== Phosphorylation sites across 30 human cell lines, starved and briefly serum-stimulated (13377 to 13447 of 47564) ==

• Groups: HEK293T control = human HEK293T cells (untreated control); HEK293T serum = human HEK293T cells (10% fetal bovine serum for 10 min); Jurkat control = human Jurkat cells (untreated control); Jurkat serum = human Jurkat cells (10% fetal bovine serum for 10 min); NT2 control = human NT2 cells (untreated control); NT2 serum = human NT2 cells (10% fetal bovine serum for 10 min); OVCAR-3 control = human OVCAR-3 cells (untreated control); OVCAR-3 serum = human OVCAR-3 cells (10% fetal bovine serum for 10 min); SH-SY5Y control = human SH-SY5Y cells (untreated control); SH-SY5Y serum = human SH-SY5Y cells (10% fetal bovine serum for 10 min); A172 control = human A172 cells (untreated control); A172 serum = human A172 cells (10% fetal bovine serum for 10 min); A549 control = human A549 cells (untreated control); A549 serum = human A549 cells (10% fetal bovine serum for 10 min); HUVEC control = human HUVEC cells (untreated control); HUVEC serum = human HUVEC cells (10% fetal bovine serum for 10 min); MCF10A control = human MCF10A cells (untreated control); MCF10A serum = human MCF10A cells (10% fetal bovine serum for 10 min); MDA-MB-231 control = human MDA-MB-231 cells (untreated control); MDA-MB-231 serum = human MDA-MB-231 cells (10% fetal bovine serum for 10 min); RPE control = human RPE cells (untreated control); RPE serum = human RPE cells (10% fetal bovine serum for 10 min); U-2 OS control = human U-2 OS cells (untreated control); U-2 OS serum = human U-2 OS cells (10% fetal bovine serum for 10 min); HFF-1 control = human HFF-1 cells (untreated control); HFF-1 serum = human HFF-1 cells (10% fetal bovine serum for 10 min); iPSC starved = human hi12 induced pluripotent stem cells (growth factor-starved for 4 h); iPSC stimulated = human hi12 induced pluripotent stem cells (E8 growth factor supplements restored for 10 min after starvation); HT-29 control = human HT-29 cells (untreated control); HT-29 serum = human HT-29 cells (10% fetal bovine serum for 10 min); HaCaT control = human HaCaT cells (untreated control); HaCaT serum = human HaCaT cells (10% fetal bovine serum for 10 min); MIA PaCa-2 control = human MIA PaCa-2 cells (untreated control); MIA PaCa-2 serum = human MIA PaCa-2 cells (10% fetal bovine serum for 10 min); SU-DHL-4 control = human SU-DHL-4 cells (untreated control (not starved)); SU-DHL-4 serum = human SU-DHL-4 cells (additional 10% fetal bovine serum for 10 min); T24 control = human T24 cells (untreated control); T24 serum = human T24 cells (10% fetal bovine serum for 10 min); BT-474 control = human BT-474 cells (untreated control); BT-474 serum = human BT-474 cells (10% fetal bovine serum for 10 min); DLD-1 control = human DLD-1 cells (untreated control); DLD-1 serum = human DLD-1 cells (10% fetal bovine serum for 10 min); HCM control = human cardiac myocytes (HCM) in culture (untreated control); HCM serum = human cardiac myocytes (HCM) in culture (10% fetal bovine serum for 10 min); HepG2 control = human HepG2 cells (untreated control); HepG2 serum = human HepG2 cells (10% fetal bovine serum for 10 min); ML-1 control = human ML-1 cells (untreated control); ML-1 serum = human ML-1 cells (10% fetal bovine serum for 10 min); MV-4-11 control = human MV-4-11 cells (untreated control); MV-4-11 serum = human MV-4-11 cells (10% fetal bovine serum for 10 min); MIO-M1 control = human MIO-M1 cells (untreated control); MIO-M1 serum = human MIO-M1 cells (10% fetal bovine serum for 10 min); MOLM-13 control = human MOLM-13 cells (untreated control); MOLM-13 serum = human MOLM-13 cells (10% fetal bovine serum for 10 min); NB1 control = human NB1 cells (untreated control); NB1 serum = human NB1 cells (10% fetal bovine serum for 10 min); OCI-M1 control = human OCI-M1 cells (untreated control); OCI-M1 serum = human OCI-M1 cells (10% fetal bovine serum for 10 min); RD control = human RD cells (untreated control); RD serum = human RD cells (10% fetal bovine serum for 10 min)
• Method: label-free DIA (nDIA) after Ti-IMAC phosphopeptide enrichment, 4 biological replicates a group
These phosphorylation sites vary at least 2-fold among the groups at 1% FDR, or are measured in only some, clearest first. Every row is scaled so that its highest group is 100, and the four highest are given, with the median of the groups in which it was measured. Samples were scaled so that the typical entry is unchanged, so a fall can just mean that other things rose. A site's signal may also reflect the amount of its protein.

A-kinase anchor protein 1, mitochondrial (AKAP1 S429) [Q92667]: HepG2 serum (100), HepG2 control (93), A549 control (76), HEK293T serum (76), median of 60 (33); Zinc finger protein 335 (ZNF335 S992) [Q9H4Z2]: Jurkat serum (100), HaCaT control (97), MV-4-11 control (96), Jurkat control (81), median of 58 (37); Adenomatous polyposis coli protein (APC S1371) [P25054]: A549 serum (100), OVCAR-3 serum (71), A549 control (70), OCI-M1 serum (68), median of 60 (28); EH domain-binding protein 1 (EHBP1 S335) [Q8NDI1]: HFF-1 control (100), HFF-1 serum (85), HepG2 serum (71), HepG2 control (68), median of 58 (9); Protein phosphatase Slingshot homolog 1 (SSH1 S9) [Q8WYL5]: A549 control (100), A549 serum (86), Jurkat control (71), Jurkat serum (68), median of 54 (26); MAGUK p55 subfamily member 7 (MPP7 S409) [Q5T2T1]: HaCaT control (100), HaCaT serum (90), A172 serum (89), A172 control (87), median of 28 (12); PH-interacting protein (PHIP S1734) [Q8WWQ0]: BT-474 serum (100), BT-474 control (97), iPSC stimulated (84), iPSC starved (83), median of 50 (20); Alpha-enolase (ENO1 S336) [P06733]: HepG2 serum (100), HepG2 control (75), HT-29 serum (49), HT-29 control (48), median of 12 (3); Rho guanine nucleotide exchange factor 11 (ARHGEF11 S271) [O15085]: HFF-1 control (100), NB1 serum (95), HFF-1 serum (76), HCM serum (73), median of 56 (30); Serine/threonine-protein phosphatase 6 regulatory subunit 2 (PPP6R2 S877) [O75170]: ML-1 serum (100), HCM serum (64), MCF10A serum (50), RPE serum (47), median of 40 (7); Mitogen-activated protein kinase kinase kinase 1 (MAP3K1 S507) [Q13233]: NB1 serum (100), SH-SY5Y serum (89), NB1 control (79), SH-SY5Y control (61), median of 38 (11); Microtubule-actin cross-linking factor 1, isoforms 1/2/3/4/5 (MACF1 S3927) [Q9UPN3]: HFF-1 control (100), MCF10A control (100), HCM serum (89), HCM control (83), median of 60 (29); Secretory carrier-associated membrane protein 4 (SCAMP4 Y216) [Q969E2]: MCF10A serum (100), MCF10A control (54), iPSC stimulated (40), A172 serum (16), median of 18 (6); RelA-associated inhibitor (PPP1R13L S84) [Q8WUF5]: MDA-MB-231 control (100), BT-474 control (69), U-2 OS control (45), OVCAR-3 control (43), median of 28 (17); Amphiphysin (AMPH S506) [P49418]: MIO-M1 control (100), A172 control (91), MIO-M1 serum (78), A172 serum (77), median of 16 (16); Mitotic deacetylase-associated SANT domain protein (MIDEAS T687) [Q6PJG2]: MCF10A serum (100), SU-DHL-4 control (99), HaCaT serum (87), HT-29 serum (82), median of 60 (15); Poly [ADP-ribose] polymerase 1 (PARP1 S277) [P09874]: SU-DHL-4 control (100), SU-DHL-4 serum (93), NT2 control (37), HEK293T control (28), median of 36 (9); Girdin (CCDC88A S1837) [Q3V6T2]: RD serum (100), RD control (76), HCM serum (37), MDA-MB-231 serum (30), median of 28 (7); FUN14 domain-containing protein 2 (FUNDC2 S151) [Q9BWH2]: U-2 OS serum (100), HFF-1 serum (96), OVCAR-3 serum (80), MV-4-11 control (67), median of 60 (18); 3'-5' RNA helicase YTHDC2 (YTHDC2 S1223) [Q9H6S0]: HEK293T control (100), OVCAR-3 control (81), OVCAR-3 serum (71), Jurkat serum (64), median of 50 (17); Zinc finger protein 609 (ZNF609 S758) [O15014]: SU-DHL-4 control (100), SU-DHL-4 serum (92), SH-SY5Y control (75), HaCaT control (72), median of 60 (16); Centrosomal protein of 68 kDa (CEP68 S342) [Q76N32]: HFF-1 control (100), Jurkat serum (61), Jurkat control (60), HFF-1 serum (52), median of 42 (17); Probable ATP-dependent RNA helicase DDX5 (DDX5 S338) [P17844]: Jurkat serum (100), NT2 serum (100), OCI-M1 serum (91), OCI-M1 control (86), median of 44 (20); MAP kinase-interacting serine/threonine-protein kinase 1 (MKNK1 S39) [Q9BUB5]: HFF-1 serum (100), MV-4-11 serum (74), MV-4-11 control (70), HaCaT serum (55), median of 30 (7); Cell division cycle-associated protein 2 (CDCA2 S710) [Q69YH5]: iPSC starved (100), iPSC stimulated (95), A549 control (82), A549 serum (78), median of 52 (45).
Ubiquitin carboxyl-terminal hydrolase 9X (USP9X S2443) [Q93008]: A172 serum (100), BT-474 serum (98), iPSC stimulated (85), BT-474 control (74), median of 38 (31); POZ-, AT hook-, and zinc finger-containing protein 1 (PATZ1 S243) [Q9HBE1]: iPSC stimulated (100), iPSC starved (84), HT-29 serum (62), BT-474 serum (62), median of 60 (24); DNA repair protein XRCC1 (XRCC1 T257) [P18887]: BT-474 control (100), HT-29 control (92), HEK293T control (90), BT-474 serum (89), median of 54 (43); SHC SH2 domain-binding protein 1 (SHCBP1 S634) [Q8NEM2]: MIO-M1 control (100), MIO-M1 serum (79), DLD-1 serum (65), DLD-1 control (63), median of 32 (17); Phosphatidylinositol 3,4,5-trisphosphate 5-phosphatase 2 (INPPL1 Y1135) [O15357]: MV-4-11 control (100), MV-4-11 serum (81), OVCAR-3 serum (53), OVCAR-3 control (52), median of 32 (12); Centromere protein F (CENPF S1654) [P49454]: SH-SY5Y serum (100), SH-SY5Y control (83), NT2 serum (73), MIO-M1 serum (69), median of 56 (31); Coiled-coil domain-containing protein 9 (CCDC9 S521) [Q9Y3X0]: MOLM-13 serum (100), OCI-M1 control (97), MOLM-13 control (96), OCI-M1 serum (90), median of 60 (20); RNA-binding protein 12B (RBM12B S798) [Q8IXT5]: OCI-M1 serum (100), OCI-M1 control (98), SU-DHL-4 serum (59), NB1 control (57), median of 48 (21); Mitochondrial import receptor subunit TOM70 (TOMM70 S110) [O94826]: OVCAR-3 serum (100), OVCAR-3 control (90), SH-SY5Y serum (60), SH-SY5Y control (43), median of 46 (18); B-cell CLL/lymphoma 7 protein family member A (BCL7A S114) [Q4VC05]: SU-DHL-4 control (100), SU-DHL-4 serum (84), MOLM-13 serum (80), Jurkat serum (79), median of 56 (23); Pleckstrin homology domain-containing family G member 2 (PLEKHG2 T42) [Q9H7P9]: OVCAR-3 control (100), A172 control (35), iPSC stimulated (33), iPSC starved (30), median of 36 (6); cGMP-inhibited 3',5'-cyclic phosphodiesterase 3A (PDE3A S294) [Q14432]: ML-1 control (100), ML-1 serum (93), HCM control (61), HCM serum (60), median of 16 (22); PH-interacting protein (PHIP S1243) [Q8WWQ0]: NB1 serum (100), NB1 control (61), MOLM-13 control (50), MDA-MB-231 serum (45), median of 18 (16); Protein scribble homolog (SCRIB S1276) [Q14160]: OVCAR-3 control (100), A549 serum (66), HCM serum (62), OVCAR-3 serum (56), median of 26 (25); mRNA (2'-O-methyladenosine-N(6)-)-methyltransferase (PCIF1 S8) [Q9H4Z3]: HepG2 serum (100), HepG2 control (94), MV-4-11 serum (48), Jurkat control (47), median of 36 (22); Filamin-B (FLNB S2325) [O75369]: HUVEC serum (100), HUVEC control (91), OVCAR-3 serum (24), OVCAR-3 control (17), median of 20 (2); Insulin receptor substrate 1 (IRS1 S270) [P35568]: HT-29 serum (100), HCM serum (87), HFF-1 serum (74), HCM control (69), median of 50 (25); Krueppel-like factor 3 (KLF3 S92) [P57682]: HT-29 control (100), HT-29 serum (97), HepG2 serum (60), HepG2 control (57), median of 56 (16); Copine-3 (CPNE3 S243) [O75131]: SU-DHL-4 serum (100), SU-DHL-4 control (88), MCF10A control (51), HaCaT serum (45), median of 48 (16); Tyrosine-protein phosphatase non-receptor type substrate 1 (SIRPA Y496) [P78324]: T24 control (100), MCF10A serum (98), A549 control (66), A549 serum (61), median of 32 (14); Pre-mRNA cleavage complex 2 protein Pcf11 (PCF11 S794) [O94913]: Jurkat serum (100), Jurkat control (92), MOLM-13 serum (58), T24 control (55), median of 56 (17); Sorting nexin-2 (SNX2 S277) [O60749]: OVCAR-3 control (100), T24 control (85), OVCAR-3 serum (84), DLD-1 serum (68), median of 60 (26); Tyrosine-protein phosphatase non-receptor type 2 (PTPN2 S304) [P17706]: Jurkat control (100), Jurkat serum (96), OVCAR-3 control (63), MOLM-13 serum (63), median of 60 (24); Membrane-associated phosphatidylinositol transfer protein 3 (PITPNM3 S928) [Q9BZ71]: BT-474 control (100), HaCaT control (73), BT-474 serum (65), HaCaT serum (59), median of 28 (15); RELT-like protein 1 (RELL1 T261) [Q8IUW5]: A172 control (100), A172 serum (90), HFF-1 serum (80), RD serum (61), median of 50 (17).
C2 domain-containing protein 3 (C2CD3 S2146) [Q4AC94]: HaCaT control (100), OCI-M1 control (99), Jurkat control (97), Jurkat serum (96), median of 60 (38); Protein prune homolog 2 (PRUNE2 S586) [Q8WUY3]: HCM serum (100), ML-1 serum (52), HFF-1 serum (18), OVCAR-3 serum (3), median of 10 (1); Non-receptor tyrosine-protein kinase TYK2 (TYK2 S884) [P29597]: A172 serum (100), A172 control (95), HUVEC control (77), MOLM-13 control (75), median of 36 (19); Nuclear mitotic apparatus protein 1 (NUMA1 S1840) [Q14980]: SH-SY5Y serum (100), T24 control (85), SH-SY5Y control (83), NB1 serum (67), median of 60 (21); Protein Aster-A (GRAMD1A S263) [Q96CP6]: A549 control (100), A549 serum (97), iPSC starved (78), iPSC stimulated (74), median of 40 (22); Tripartite motif-containing protein 3 (TRIM3 S454) [O75382]: MIO-M1 serum (100), HCM serum (98), HFF-1 serum (77), BT-474 serum (71), median of 40 (11); Cyclin-dependent kinase 11A (CDK11A S47) [Q9UQ88]: MOLM-13 control (100), MOLM-13 serum (91), OCI-M1 serum (65), iPSC stimulated (60), median of 32 (26); 1-phosphatidylinositol 4,5-bisphosphate phosphodiesterase beta-3 (PLCB3 S632) [Q01970]: HaCaT serum (100), HaCaT control (91), iPSC starved (80), iPSC stimulated (64), median of 44 (15); Fructose-bisphosphate aldolase C (ALDOC S45) [P09972]: SU-DHL-4 control (100), SU-DHL-4 serum (99), NB1 serum (53), NB1 control (45), median of 36 (10); Mitogen-activated protein kinase kinase kinase 9 (MAP3K9 S533) [P80192]: MCF10A control (100), U-2 OS control (63), MCF10A serum (50), NT2 control (45), median of 42 (21); C-X-C chemokine receptor type 4 (CXCR4 S319) [P61073]: ML-1 control (100), HUVEC serum (94), ML-1 serum (87), MOLM-13 serum (71), median of 24 (17); Nuclear pore complex protein Nup98-Nup96 (NUP98 S1043) [P52948]: HEK293T serum (100), HEK293T control (71), T24 control (66), iPSC stimulated (55), median of 60 (19); E3 SUMO-protein ligase RanBP2 (RANBP2 S1731) [P49792]: RD control (100), RD serum (67), MOLM-13 control (54), NT2 serum (36), median of 44 (7); PH and SEC7 domain-containing protein 3 (PSD3 S415) [Q9NYI0]: MDA-MB-231 control (100), MDA-MB-231 serum (61), U-2 OS control (56), U-2 OS serum (46), median of 12 (19); Homeobox protein SIX4 (SIX4 S44) [Q9UIU6]: RPE control (100), RPE serum (79), RD control (62), RD serum (58), median of 54 (18); Protocadherin alpha-4 (PCDHA4 S890) [Q9UN74]: NB1 control (100), NB1 serum (95), ML-1 control (59), ML-1 serum (51), median of 26 (9); Centrosomal protein CCDC61 (CCDC61 S373) [Q9Y6R9]: MOLM-13 control (100), MOLM-13 serum (89), MV-4-11 control (71), MV-4-11 serum (68), median of 50 (9); Stromal membrane-associated protein 1 (SMAP1 S152) [Q8IYB5]: HCM control (100), MDA-MB-231 control (78), A549 control (65), BT-474 control (64), median of 54 (22); Histone-lysine N-methyltransferase 2C (KMT2C S4300 and/or S4304) [Q8NEZ4]: BT-474 control (100), BT-474 serum (98), SU-DHL-4 serum (64), MOLM-13 serum (57), median of 60 (23); Inner centromere protein (INCENP S143) [Q9NQS7]: Jurkat control (100), Jurkat serum (89), NT2 control (73), iPSC starved (73), median of 56 (20); ATPase family AAA domain-containing protein 2 (ATAD2 S1255) [Q6PL18]: MV-4-11 serum (100), MV-4-11 control (90), MOLM-13 control (64), Jurkat control (62), median of 30 (10).